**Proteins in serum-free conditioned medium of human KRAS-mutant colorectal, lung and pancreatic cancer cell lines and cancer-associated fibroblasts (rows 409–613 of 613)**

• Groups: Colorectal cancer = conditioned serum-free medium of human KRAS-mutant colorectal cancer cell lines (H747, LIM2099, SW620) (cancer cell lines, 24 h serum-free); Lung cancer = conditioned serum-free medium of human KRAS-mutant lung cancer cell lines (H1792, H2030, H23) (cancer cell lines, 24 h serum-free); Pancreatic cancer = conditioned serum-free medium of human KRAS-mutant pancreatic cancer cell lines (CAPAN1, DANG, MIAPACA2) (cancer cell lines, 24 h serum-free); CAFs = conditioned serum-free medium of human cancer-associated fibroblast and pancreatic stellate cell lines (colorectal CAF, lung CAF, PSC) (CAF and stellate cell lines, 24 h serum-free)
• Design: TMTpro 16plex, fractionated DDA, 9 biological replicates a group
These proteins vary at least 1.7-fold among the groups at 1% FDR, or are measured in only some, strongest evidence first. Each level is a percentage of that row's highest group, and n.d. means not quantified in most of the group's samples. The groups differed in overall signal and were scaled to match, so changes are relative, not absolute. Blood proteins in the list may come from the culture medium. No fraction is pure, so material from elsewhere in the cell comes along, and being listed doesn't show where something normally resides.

• RAI14 (Ankycorbin)	Colorectal cancer = 51, Lung cancer = 59, Pancreatic cancer = 58, CAFs = 100
• NTN4 (Netrin-4)	Colorectal cancer = 100, Lung cancer = 68, Pancreatic cancer = 33, CAFs = 93
• OLA1 (Obg-like ATPase 1)	Colorectal cancer = 56, Lung cancer = 76, Pancreatic cancer = 100, CAFs = 46
• PUDP (Pseudouridine-5'-phosphatase)	Colorectal cancer = 53, Lung cancer = 52, Pancreatic cancer = 100, CAFs = 69
• WFS1 (Wolframin)	Colorectal cancer = 94, Lung cancer = 100, Pancreatic cancer = 37, CAFs = 82
• AIF1L (Allograft inflammatory factor 1-like)	Colorectal cancer = 51, Lung cancer = 38, Pancreatic cancer = 100, CAFs = 77
• FAM114A2 (Protein FAM114A2)	Colorectal cancer = 68, Lung cancer = 67, Pancreatic cancer = 47, CAFs = 100
• CD44 (CD44 antigen)	Colorectal cancer = 48, Lung cancer = 36, Pancreatic cancer = 55, CAFs = 100
• ALYREF (THO complex subunit 4)	Colorectal cancer = 100, Lung cancer = 73, Pancreatic cancer = 65, CAFs = 53
• LGALS1 (Galectin-1)	Colorectal cancer = 48, Lung cancer = 72, Pancreatic cancer = 65, CAFs = 100
• RALB (Ras-related protein Ral-B)	Colorectal cancer = 52, Lung cancer = 44, Pancreatic cancer = 100, CAFs = 57
• STIP1 (Stress-induced-phosphoprotein 1)	Colorectal cancer = 83, Lung cancer = 83, Pancreatic cancer = 100, CAFs = 56
• NPLOC4 (Nuclear protein localization protein 4 homolog)	Colorectal cancer = 58, Lung cancer = 100, Pancreatic cancer = 64, CAFs = 53
• KTN1 (Kinectin)	Colorectal cancer = 50, Lung cancer = 82, Pancreatic cancer = 100, CAFs = 49
• FAT1 (Protocadherin Fat 1)	Colorectal cancer = 100, Lung cancer = 50, Pancreatic cancer = 43, CAFs = 66
• VAMP8 (Vesicle-associated membrane protein 8)	Colorectal cancer = 100, Lung cancer = 42, Pancreatic cancer = 100, CAFs = 46
• REFSEQ:XP_585019 ((Bos taurus) similar to afamin)	Colorectal cancer = 83, Lung cancer = 56, Pancreatic cancer = 45, CAFs = 100
• GOLM1 (Golgi membrane protein 1)	Colorectal cancer = 100, Lung cancer = 49, Pancreatic cancer = 78, CAFs = 55
• SRPX (Sushi repeat-containing protein SRPX)	Colorectal cancer = 39, Lung cancer = 46, Pancreatic cancer = 36, CAFs = 100
• ADGRG1 (Adhesion G-protein coupled receptor G1)	Colorectal cancer = 78, Lung cancer = 45, Pancreatic cancer = 100, CAFs = 55
• API5 (Apoptosis inhibitor 5)	Colorectal cancer = 74, Lung cancer = 74, Pancreatic cancer = 100, CAFs = 53
• UBE2N (Ubiquitin-conjugating enzyme E2 N)	Colorectal cancer = 57, Lung cancer = 80, Pancreatic cancer = 100, CAFs = 57
• THBS3 (Thrombospondin-3)	Colorectal cancer = 78, Lung cancer = 90, Pancreatic cancer = 47, CAFs = 100
• PIR (Pirin)	Colorectal cancer = 48, Lung cancer = 100, Pancreatic cancer = 35, CAFs = 45
• ENG (Endoglin)	Colorectal cancer = 57, Lung cancer = 51, Pancreatic cancer = 64, CAFs = 100
• UBE2D3 (Ubiquitin-conjugating enzyme E2 D3)	Colorectal cancer = 57, Lung cancer = 100, Pancreatic cancer = 92, CAFs = 71
• NPEPL1 (Probable aminopeptidase NPEPL1)	Colorectal cancer = 100, Lung cancer = 58, Pancreatic cancer = 97, CAFs = 68
• SSB (Lupus La protein)	Colorectal cancer = 82, Lung cancer = 100, Pancreatic cancer = 91, CAFs = 54
• SERPINB2 (Plasminogen activator inhibitor 2)	Colorectal cancer = 35, Lung cancer = 42, Pancreatic cancer = 35, CAFs = 100
• CAMK2D (Calcium/calmodulin-dependent protein kinase type II subunit delta)	Colorectal cancer = 65, Lung cancer = 55, Pancreatic cancer = 52, CAFs = 100
• NQO2 (Ribosyldihydronicotinamide dehydrogenase [quinone])	Colorectal cancer = 49, Lung cancer = 100, Pancreatic cancer = 45, CAFs = 61
• MATN3 (Matrilin-3)	Colorectal cancer = 49, Lung cancer = 51, Pancreatic cancer = 43, CAFs = 100
• IGFBP6 (Insulin-like growth factor-binding protein 6)	Colorectal cancer = 99, Lung cancer = 44, Pancreatic cancer = 89, CAFs = 100
• FAT3 (Protocadherin Fat 3)	Colorectal cancer = 98, Lung cancer = 65, Pancreatic cancer = 44, CAFs = 100
• MAGED2 (Melanoma-associated antigen D2)	Colorectal cancer = 97, Lung cancer = 73, Pancreatic cancer = 51, CAFs = 100
• SCG2 (Secretogranin-2)	Colorectal cancer = 39, Lung cancer = 95, Pancreatic cancer = 100, CAFs = 52
• CBR1 (Carbonyl reductase [NADPH] 1)	Colorectal cancer = 57, Lung cancer = 100, Pancreatic cancer = 90, CAFs = 71
• ENAH (Protein enabled homolog)	Colorectal cancer = 54, Lung cancer = 74, Pancreatic cancer = 61, CAFs = 100
• HSPA2 (Heat shock-related 70 kDa protein 2)	Colorectal cancer = 76, Lung cancer = 79, Pancreatic cancer = 56, CAFs = 100
• SERPINB8 (Serpin B8)	Colorectal cancer = 46, Lung cancer = 100, Pancreatic cancer = 51, CAFs = 62
• GSN (Gelsolin)	Colorectal cancer = 45, Lung cancer = 51, Pancreatic cancer = 100, CAFs = 86
• H1-2 (Histone H1.2)	Colorectal cancer = 75, Lung cancer = 100, Pancreatic cancer = 56, CAFs = 54
• MELTF (Melanotransferrin)	Colorectal cancer = 100, Lung cancer = 39, Pancreatic cancer = 59, CAFs = 43
• TPST1 (Protein-tyrosine sulfotransferase 1)	Colorectal cancer = 58, Lung cancer = 85, Pancreatic cancer = 54, CAFs = 100
• PPP1R18 (Phostensin)	Colorectal cancer = 55, Lung cancer = 58, Pancreatic cancer = 54, CAFs = 100
• TXN (Thioredoxin)	Colorectal cancer = 100, Lung cancer = 79, Pancreatic cancer = 58, CAFs = 57
• HGFAC (Hepatocyte growth factor activator serine protease)	Colorectal cancer = 100, Lung cancer = 51, Pancreatic cancer = 51, CAFs = 50
• Q1RMK2 ((Bos taurus) IGHM protein)	Colorectal cancer = 98, Lung cancer = 70, Pancreatic cancer = 56, CAFs = 100
• SH3BGRL2 (SH3 domain-binding glutamic acid-rich-like protein 2)	Colorectal cancer = 100, Lung cancer = 38, Pancreatic cancer = 98, CAFs = 44
• GPC1 (Glypican-1)	Colorectal cancer = 65, Lung cancer = 46, Pancreatic cancer = 42, CAFs = 100
• SUMO1 (Small ubiquitin-related modifier 1)	Colorectal cancer = 100, Lung cancer = 81, Pancreatic cancer = 76, CAFs = 46
• IGFBP1 (Insulin-like growth factor-binding protein 1)	Colorectal cancer = 100, Lung cancer = 52, Pancreatic cancer = 43, CAFs = 58
• ANP32B (Acidic leucine-rich nuclear phosphoprotein 32 family member B)	Colorectal cancer = 99, Lung cancer = 83, Pancreatic cancer = 100, CAFs = 57
• TUBB6 (Tubulin beta-6 chain)	Colorectal cancer = 53, Lung cancer = 55, Pancreatic cancer = 72, CAFs = 100
• SUMF1 (Formylglycine-generating enzyme)	Colorectal cancer = 50, Lung cancer = 61, Pancreatic cancer = 57, CAFs = 100
• SAP18 (Histone deacetylase complex subunit SAP18)	Colorectal cancer = 72, Lung cancer = 82, Pancreatic cancer = 100, CAFs = 50
• NHERF2 (Na(+)/H(+) exchange regulatory cofactor NHE-RF2)	Colorectal cancer = 74, Lung cancer = 61, Pancreatic cancer = 54, CAFs = 100
• PAPSS2 (Bifunctional 3'-phosphoadenosine 5'-phosphosulfate synthase 2)	Colorectal cancer = 48, Lung cancer = 79, Pancreatic cancer = 50, CAFs = 100
• PPFIBP1 (Liprin-beta-1)	Colorectal cancer = 63, Lung cancer = 57, Pancreatic cancer = 56, CAFs = 100
• SEC24D (Protein transport protein Sec24D)	Colorectal cancer = 55, Lung cancer = 67, Pancreatic cancer = 76, CAFs = 100
• TAF15 (TATA-binding protein-associated factor 2N)	Colorectal cancer = 100, Lung cancer = 71, Pancreatic cancer = 79, CAFs = 53
• CCN3 (CCN family member 3)	Colorectal cancer = 48, Lung cancer = 100, Pancreatic cancer = 36, CAFs = 92
• LRG1 (Leucine-rich alpha-2-glycoprotein)	Colorectal cancer = 77, Lung cancer = 38, Pancreatic cancer = 100, CAFs = 51
• ADSS2 (Adenylosuccinate synthetase isozyme 2)	Colorectal cancer = 58, Lung cancer = 54, Pancreatic cancer = 100, CAFs = 62
• DPP4 (Dipeptidyl peptidase 4)	Colorectal cancer = 64, Lung cancer = 62, Pancreatic cancer = 48, CAFs = 100
• TFPI (Tissue factor pathway inhibitor)	Colorectal cancer = 45, Lung cancer = 100, Pancreatic cancer = 70, CAFs = 87
• REFSEQ:XP_001252647 ((Bos taurus) similar to endopin 2B)	Colorectal cancer = 100, Lung cancer = 56, Pancreatic cancer = 48, CAFs = 90
• ASPH (Aspartyl/asparaginyl beta-hydroxylase)	Colorectal cancer = 68, Lung cancer = 54, Pancreatic cancer = 50, CAFs = 100
• CLIC1 (Chloride intracellular channel protein 1)	Colorectal cancer = 56, Lung cancer = 100, Pancreatic cancer = 75, CAFs = 59
• APPL2 (DCC-interacting protein 13-beta)	Colorectal cancer = 57, Lung cancer = 63, Pancreatic cancer = 54, CAFs = 100
• HTATIP2 (Protein HTATIP2)	Colorectal cancer = 71, Lung cancer = 76, Pancreatic cancer = 100, CAFs = 52
• HMOX1 (Heme oxygenase 1)	Colorectal cancer = 66, Lung cancer = 100, Pancreatic cancer = 52, CAFs = 72
• CFL2 (Cofilin-2)	Colorectal cancer = 52, Lung cancer = 100, Pancreatic cancer = 51, CAFs = 91
• TMEM237 (Transmembrane protein 237)	Colorectal cancer = 55, Lung cancer = 66, Pancreatic cancer = 52, CAFs = 100
• SORT1 (Sortilin)	Colorectal cancer = 100, Lung cancer = 58, Pancreatic cancer = 40, CAFs = 71
• NAT10 (RNA cytidine acetyltransferase)	Colorectal cancer = 100, Lung cancer = 72, Pancreatic cancer = 94, CAFs = 57
• H2AZ2 (Histone H2A.V)	Colorectal cancer = 56, Lung cancer = 100, Pancreatic cancer = 64, CAFs = 49
• ADAM9 (Disintegrin and metalloproteinase domain-containing protein 9)	Colorectal cancer = 100, Lung cancer = 56, Pancreatic cancer = 41, CAFs = 82
• GABARAP (Gamma-aminobutyric acid receptor-associated protein)	Colorectal cancer = 56, Lung cancer = 80, Pancreatic cancer = 100, CAFs = 51
• ARHGDIB (Rho GDP-dissociation inhibitor 2)	Colorectal cancer = 99, Lung cancer = 38, Pancreatic cancer = 100, CAFs = 58
• EPHB4 (Ephrin type-B receptor 4)	Colorectal cancer = 54, Lung cancer = 62, Pancreatic cancer = 100, CAFs = 73
• PTX3 (Pentraxin-related protein PTX3)	Colorectal cancer = 48, Lung cancer = 57, Pancreatic cancer = 73, CAFs = 100
• PPP1R12C (Protein phosphatase 1 regulatory subunit 12C)	Colorectal cancer = 67, Lung cancer = 64, Pancreatic cancer = 54, CAFs = 100
• TNFAIP6 (Tumor necrosis factor-inducible gene 6 protein)	Colorectal cancer = 62, Lung cancer = 51, Pancreatic cancer = 44, CAFs = 100
• TPI1 (Triosephosphate isomerase)	Colorectal cancer = 100, Lung cancer = 80, Pancreatic cancer = 69, CAFs = 57
• LPP (Lipoma-preferred partner)	Colorectal cancer = 65, Lung cancer = 55, Pancreatic cancer = 58, CAFs = 100
• FHL2 (Four and a half LIM domains protein 2)	Colorectal cancer = 60, Lung cancer = 72, Pancreatic cancer = 51, CAFs = 100
• CA2 (Carbonic anhydrase 2)	Colorectal cancer = 53, Lung cancer = 100, Pancreatic cancer = 40, CAFs = 59
• CKB (Creatine kinase B-type)	Colorectal cancer = 74, Lung cancer = 100, Pancreatic cancer = 54, CAFs = 80
• ENSEMBL:ENSBTAP00000018229 ((Bos taurus) 54 kDa protein)	Colorectal cancer = 79, Lung cancer = 71, Pancreatic cancer = 50, CAFs = 100
• LSM4 (U6 snRNA-associated Sm-like protein LSm4)	Colorectal cancer = 100, Lung cancer = 89, Pancreatic cancer = 91, CAFs = 56
• ATP5PF (ATP synthase peripheral stalk subunit F6, mitochondrial)	Colorectal cancer = 65, Lung cancer = 73, Pancreatic cancer = 52, CAFs = 100
• STAT3 (Signal transducer and activator of transcription 3)	Colorectal cancer = 50, Lung cancer = 77, Pancreatic cancer = 100, CAFs = 64
• EWSR1 (RNA-binding protein EWS)	Colorectal cancer = 100, Lung cancer = 69, Pancreatic cancer = 99, CAFs = 57
• DLK2 (Protein delta homolog 2)	Colorectal cancer = 50, Lung cancer = 100, Pancreatic cancer = 44, CAFs = 65
• LGALS3 (Galectin-3)	Colorectal cancer = 88, Lung cancer = 47, Pancreatic cancer = 100, CAFs = 70
• YTHDC1 (YTH domain-containing protein 1)	Colorectal cancer = 88, Lung cancer = 100, Pancreatic cancer = 68, CAFs = 51
• PPL (Periplakin)	Colorectal cancer = 82, Lung cancer = 43, Pancreatic cancer = 100, CAFs = 58
• DDX10 (Probable ATP-dependent RNA helicase DDX10)	Colorectal cancer = 95, Lung cancer = 100, Pancreatic cancer = 79, CAFs = 49
• PGAM1 (Phosphoglycerate mutase 1)	Colorectal cancer = 45, Lung cancer = 78, Pancreatic cancer = 100, CAFs = 53
• CADM4 (Cell adhesion molecule 4)	Colorectal cancer = 100, Lung cancer = 50, Pancreatic cancer = 64, CAFs = 64
• GMNN (Geminin)	Colorectal cancer = 99, Lung cancer = 57, Pancreatic cancer = 62, CAFs = 100
• SRPX2 (Sushi repeat-containing protein SRPX2)	Colorectal cancer = 47, Lung cancer = 57, Pancreatic cancer = 47, CAFs = 100
• SNCA (Alpha-synuclein)	Colorectal cancer = 59, Lung cancer = 100, Pancreatic cancer = 42, CAFs = 90
• HPRT1 (Hypoxanthine-guanine phosphoribosyltransferase)	Colorectal cancer = 78, Lung cancer = 74, Pancreatic cancer = 100, CAFs = 51
• GNG12 (Guanine nucleotide-binding protein G(I)/G(S)/G(O) subunit gamma-12)	Colorectal cancer = 46, Lung cancer = 75, Pancreatic cancer = 61, CAFs = 100
• QPCT (Glutaminyl-peptide cyclotransferase)	Colorectal cancer = 100, Lung cancer = 78, Pancreatic cancer = 53, CAFs = 52
• LBR (Delta(14)-sterol reductase LBR)	Colorectal cancer = 100, Lung cancer = 62, Pancreatic cancer = 87, CAFs = 40
• SDF4 (45 kDa calcium-binding protein)	Colorectal cancer = 86, Lung cancer = 91, Pancreatic cancer = 50, CAFs = 100
• TWF2 (Twinfilin-2)	Colorectal cancer = 57, Lung cancer = 73, Pancreatic cancer = 100, CAFs = 73
• ALDOC (Fructose-bisphosphate aldolase C)	Colorectal cancer = 52, Lung cancer = 100, Pancreatic cancer = 72, CAFs = 66
• CACYBP (Calcyclin-binding protein)	Colorectal cancer = 100, Lung cancer = 99, Pancreatic cancer = 100, CAFs = 57
• PINX1 (PIN2/TERF1-interacting telomerase inhibitor 1)	Colorectal cancer = 49, Lung cancer = 51, Pancreatic cancer = 69, CAFs = 100
• PCBD1 (Pterin-4-alpha-carbinolamine dehydratase)	Colorectal cancer = 100, Lung cancer = 80, Pancreatic cancer = 70, CAFs = 54
• FHL1 (Four and a half LIM domains protein 1)	Colorectal cancer = 45, Lung cancer = 100, Pancreatic cancer = 44, CAFs = 77
• HIF1AN (Hypoxia-inducible factor 1-alpha inhibitor)	Colorectal cancer = 83, Lung cancer = 85, Pancreatic cancer = 100, CAFs = 58
• NIT1 (Deaminated glutathione amidase)	Colorectal cancer = 72, Lung cancer = 100, Pancreatic cancer = 58, CAFs = 71
• CTSF (Cathepsin F)	Colorectal cancer = 92, Lung cancer = 83, Pancreatic cancer = 50, CAFs = 100
• FHL3 (Four and a half LIM domains protein 3)	Colorectal cancer = 93, Lung cancer = 73, Pancreatic cancer = 42, CAFs = 100
• DNAJB11 (DnaJ homolog subfamily B member 11)	Colorectal cancer = 100, Lung cancer = 54, Pancreatic cancer = 75, CAFs = 85
• SNRPD1 (Small nuclear ribonucleoprotein Sm D1)	Colorectal cancer = 96, Lung cancer = 87, Pancreatic cancer = 100, CAFs = 48
• EEF1A1 (Elongation factor 1-alpha 1)	Colorectal cancer = 55, Lung cancer = 60, Pancreatic cancer = 100, CAFs = 58
• NENF (Neudesin)	Colorectal cancer = 78, Lung cancer = 61, Pancreatic cancer = 56, CAFs = 100
• GALNT1 (Polypeptide N-acetylgalactosaminyltransferase 1)	Colorectal cancer = 77, Lung cancer = 58, Pancreatic cancer = 57, CAFs = 100
• CKMT1A (Creatine kinase U-type, mitochondrial)	Colorectal cancer = 91, Lung cancer = 65, Pancreatic cancer = 100, CAFs = 57
• ERBIN (Erbin)	Colorectal cancer = 100, Lung cancer = 58, Pancreatic cancer = 54, CAFs = 93
• MOCS2 (Molybdopterin synthase sulfur carrier subunit)	Colorectal cancer = 88, Lung cancer = 71, Pancreatic cancer = 55, CAFs = 100
• PCNA (Proliferating cell nuclear antigen)	Colorectal cancer = 81, Lung cancer = 100, Pancreatic cancer = 90, CAFs = 56
• TXNDC12 (Thioredoxin domain-containing protein 12)	Colorectal cancer = 100, Lung cancer = 80, Pancreatic cancer = 56, CAFs = 80
• MMP10 (Stromelysin-2)	Colorectal cancer = 55, Lung cancer = 62, Pancreatic cancer = 45, CAFs = 100
• ARGLU1 (Arginine and glutamate-rich protein 1)	Colorectal cancer = 100, Lung cancer = 56, Pancreatic cancer = 78, CAFs = 60
• H2BC26 (Histone H2B type 3-B)	Colorectal cancer = 97, Lung cancer = 100, Pancreatic cancer = 65, CAFs = 44
• SIRPA (Tyrosine-protein phosphatase non-receptor type substrate 1)	Colorectal cancer = 81, Lung cancer = 46, Pancreatic cancer = 47, CAFs = 100
• KLK6 (Kallikrein-6)	Colorectal cancer = 100, Lung cancer = 45, Pancreatic cancer = 49, CAFs = 59
• EXT1 (Exostosin-1)	Colorectal cancer = 45, Lung cancer = 59, Pancreatic cancer = 69, CAFs = 100
• HMGN5 (High mobility group nucleosome-binding domain-containing protein 5)	Colorectal cancer = 100, Lung cancer = 52, Pancreatic cancer = 57, CAFs = 56
• ACP6 (Lysophosphatidic acid phosphatase type 6)	Colorectal cancer = 67, Lung cancer = 100, Pancreatic cancer = 79, CAFs = 52
• MYH9 (Myosin-9)	Colorectal cancer = 62, Lung cancer = 56, Pancreatic cancer = 54, CAFs = 100
• GLUD1 (Glutamate dehydrogenase 1, mitochondrial)	Colorectal cancer = 65, Lung cancer = 54, Pancreatic cancer = 63, CAFs = 100
• ITGB1 (Integrin beta-1)	Colorectal cancer = 76, Lung cancer = 53, Pancreatic cancer = 52, CAFs = 100
• AHCY (Adenosylhomocysteinase)	Colorectal cancer = 74, Lung cancer = 100, Pancreatic cancer = 98, CAFs = 55
• SNRPB (Small nuclear ribonucleoprotein-associated proteins B and B')	Colorectal cancer = 93, Lung cancer = 84, Pancreatic cancer = 100, CAFs = 55
• NIBAN1 (Protein Niban 1)	Colorectal cancer = 100, Lung cancer = 65, Pancreatic cancer = 53, CAFs = 95
• PROCR (Endothelial protein C receptor)	Colorectal cancer = 50, Lung cancer = 100, Pancreatic cancer = 59, CAFs = 68
• PHPT1 (14 kDa phosphohistidine phosphatase)	Colorectal cancer = 65, Lung cancer = 66, Pancreatic cancer = 53, CAFs = 100
• ANGPTL4 (Angiopoietin-related protein 4)	Colorectal cancer = 60, Lung cancer = 100, Pancreatic cancer = 53, CAFs = 98
• IFI30 (Gamma-interferon-inducible lysosomal thiol reductase)	Colorectal cancer = 74, Lung cancer = 58, Pancreatic cancer = 100, CAFs = 52
• TPD52 (Tumor protein D52)	Colorectal cancer = 100, Lung cancer = 96, Pancreatic cancer = 70, CAFs = 58
• EXT2 (Exostosin-2)	Colorectal cancer = 48, Lung cancer = 62, Pancreatic cancer = 64, CAFs = 100
• PPIB (Peptidyl-prolyl cis-trans isomerase B)	Colorectal cancer = 79, Lung cancer = 90, Pancreatic cancer = 53, CAFs = 100
• BMP1 (Bone morphogenetic protein 1)	Colorectal cancer = 52, Lung cancer = 53, Pancreatic cancer = 67, CAFs = 100
• NT5E (5'-nucleotidase)	Colorectal cancer = 61, Lung cancer = 52, Pancreatic cancer = 68, CAFs = 100
• STMN3 (Stathmin-3)	Colorectal cancer = 63, Lung cancer = 52, Pancreatic cancer = 100, CAFs = 60
• TRIOBP (TRIO and F-actin-binding protein)	Colorectal cancer = 71, Lung cancer = 61, Pancreatic cancer = 58, CAFs = 100
• ARMC10 (Armadillo repeat-containing protein 10)	Colorectal cancer = 62, Lung cancer = 61, Pancreatic cancer = 56, CAFs = 100
• DNAJB4 (DnaJ homolog subfamily B member 4)	Colorectal cancer = 56, Lung cancer = 100, Pancreatic cancer = 55, CAFs = 81
• SERINC5 (Serine incorporator 5)	Colorectal cancer = 100, Lung cancer = 48, Pancreatic cancer = 64, CAFs = 70
• PDLIM4 (PDZ and LIM domain protein 4)	Colorectal cancer = 58, Lung cancer = 49, Pancreatic cancer = 47, CAFs = 100
• CRIM1 (Cysteine-rich motor neuron 1 protein)	Colorectal cancer = 100, Lung cancer = 92, Pancreatic cancer = 51, CAFs = 92
• HSPH1 (Heat shock protein 105 kDa)	Colorectal cancer = 74, Lung cancer = 57, Pancreatic cancer = 100, CAFs = 61
• COL17A1 (Collagen alpha-1(XVII) chain)	Colorectal cancer = 100, Lung cancer = 57, Pancreatic cancer = 46, CAFs = 80
• ANGPTL2 (Angiopoietin-related protein 2)	Colorectal cancer = 61, Lung cancer = 65, Pancreatic cancer = 48, CAFs = 100
• HEXIM1 (Protein HEXIM1)	Colorectal cancer = 100, Lung cancer = 92, Pancreatic cancer = 69, CAFs = 54
• TFPI2 (Tissue factor pathway inhibitor 2)	Colorectal cancer = 67, Lung cancer = 82, Pancreatic cancer = 49, CAFs = 100
• NEO1 (Neogenin)	Colorectal cancer = 100, Lung cancer = 88, Pancreatic cancer = 55, CAFs = 100
• ARPP19 (cAMP-regulated phosphoprotein 19)	Colorectal cancer = 100, Lung cancer = 82, Pancreatic cancer = 54, CAFs = 61
• CBX5 (Chromobox protein homolog 5)	Colorectal cancer = 80, Lung cancer = 100, Pancreatic cancer = 72, CAFs = 56
• PSMB9 (Proteasome subunit beta type-9)	Colorectal cancer = 86, Lung cancer = 100, Pancreatic cancer = 53, CAFs = 85
• UFM1 (Ubiquitin-fold modifier 1)	Colorectal cancer = 68, Lung cancer = 74, Pancreatic cancer = 100, CAFs = 52
• TRIM28 (Transcription intermediary factor 1-beta)	Colorectal cancer = 100, Lung cancer = 78, Pancreatic cancer = 73, CAFs = 57
• ATP2B1 (Plasma membrane calcium-transporting ATPase 1)	Colorectal cancer = 60, Lung cancer = 69, Pancreatic cancer = 52, CAFs = 100
• HTRA3 (Serine protease HTRA3)	Colorectal cancer = 84, Lung cancer = 72, Pancreatic cancer = 48, CAFs = 100
• TCN1 (Transcobalamin-1)	Colorectal cancer = 68, Lung cancer = 56, Pancreatic cancer = 100, CAFs = 82
• LAMB3 (Laminin subunit beta-3)	Colorectal cancer = 100, Lung cancer = 53, Pancreatic cancer = 93, CAFs = 76
• DUSP23 (Dual specificity protein phosphatase 23)	Colorectal cancer = 49, Lung cancer = 100, Pancreatic cancer = 57, CAFs = 60
• ENSA (Alpha-endosulfine)	Colorectal cancer = 100, Lung cancer = 78, Pancreatic cancer = 57, CAFs = 53
• RGMB (Repulsive guidance molecule B)	Colorectal cancer = 58, Lung cancer = 57, Pancreatic cancer = 56, CAFs = 100
• TARDBP (TAR DNA-binding protein 43)	Colorectal cancer = 69, Lung cancer = 70, Pancreatic cancer = 100, CAFs = 55
• CD46 (Membrane cofactor protein)	Colorectal cancer = 100, Lung cancer = 55, Pancreatic cancer = 65, CAFs = 80
• LASP1 (LIM and SH3 domain protein 1)	Colorectal cancer = 100, Lung cancer = 52, Pancreatic cancer = 71, CAFs = 87
• LAMB2 (Laminin subunit beta-2)	Colorectal cancer = 73, Lung cancer = 61, Pancreatic cancer = 55, CAFs = 100
• PLTP (Phospholipid transfer protein)	Colorectal cancer = 50, Lung cancer = 88, Pancreatic cancer = 100, CAFs = 63
• COL7A1 (Collagen alpha-1(VII) chain)	Colorectal cancer = 54, Lung cancer = 52, Pancreatic cancer = 50, CAFs = 100
• GALNT5 (Polypeptide N-acetylgalactosaminyltransferase 5)	Colorectal cancer = 63, Lung cancer = 54, Pancreatic cancer = 57, CAFs = 100
• PTGR1 (Prostaglandin reductase 1)	Colorectal cancer = 55, Lung cancer = 82, Pancreatic cancer = 65, CAFs = 100
• ERVMER34-1 (Endogenous retroviral envelope protein HEMO)	Colorectal cancer = 89, Lung cancer = 100, Pancreatic cancer = 52, CAFs = 79
• OXCT1 (Succinyl-CoA:3-ketoacid coenzyme A transferase 1, mitochondrial)	Colorectal cancer = 75, Lung cancer = 86, Pancreatic cancer = 56, CAFs = 100
• H2AC20 (Histone H2A type 2-C)	Colorectal cancer = 59, Lung cancer = 100, Pancreatic cancer = 50, CAFs = 75
• TOP2A (DNA topoisomerase 2-alpha)	Colorectal cancer = 62, Lung cancer = 100, Pancreatic cancer = 79, CAFs = 54
• BSG (Basigin)	Colorectal cancer = 100, Lung cancer = 66, Pancreatic cancer = 57, CAFs = 86
• ROBO1 (Roundabout homolog 1)	Colorectal cancer = 100, Lung cancer = 69, Pancreatic cancer = 56, CAFs = 99
• FKBP1A (Peptidyl-prolyl cis-trans isomerase FKBP1A)	Colorectal cancer = 57, Lung cancer = 64, Pancreatic cancer = 100, CAFs = 83
• FRG1 (Protein FRG1)	Colorectal cancer = 72, Lung cancer = 61, Pancreatic cancer = 57, CAFs = 100
• SOD1 (Superoxide dismutase [Cu-Zn])	Colorectal cancer = 100, Lung cancer = 67, Pancreatic cancer = 63, CAFs = 53
• COL14A1 (Collagen alpha-1(XIV) chain)	Colorectal cancer = 62, Lung cancer = 69, Pancreatic cancer = 57, CAFs = 100
• TMA7 (Translation machinery-associated protein 7)	Colorectal cancer = 100, Lung cancer = 74, Pancreatic cancer = 59, CAFs = 54
• DUT (Deoxyuridine 5'-triphosphate nucleotidohydrolase, mitochondrial)	Colorectal cancer = 100, Lung cancer = 67, Pancreatic cancer = 68, CAFs = 54
• GM2A (Ganglioside GM2 activator)	Colorectal cancer = 54, Lung cancer = 78, Pancreatic cancer = 100, CAFs = 60
• PBK (Lymphokine-activated killer T-cell-originated protein kinase)	Colorectal cancer = 63, Lung cancer = 90, Pancreatic cancer = 100, CAFs = 56
• COPRS (Coordinator of PRMT5 and differentiation stimulator)	Colorectal cancer = 100, Lung cancer = 92, Pancreatic cancer = 56, CAFs = 72
• OSBPL8 (Oxysterol-binding protein-related protein 8)	Colorectal cancer = 100, Lung cancer = 53, Pancreatic cancer = 64, CAFs = 84
• CAPG (Macrophage-capping protein)	Colorectal cancer = 100, Lung cancer = 54, Pancreatic cancer = 95, CAFs = 72
• NKRF (NF-kappa-B-repressing factor)	Colorectal cancer = 96, Lung cancer = 100, Pancreatic cancer = 88, CAFs = 56
• GSTO1 (Glutathione S-transferase omega-1)	Colorectal cancer = 57, Lung cancer = 94, Pancreatic cancer = 100, CAFs = 68
• KIRREL1 (Kin of IRRE-like protein 1)	Colorectal cancer = 57, Lung cancer = 72, Pancreatic cancer = 66, CAFs = 100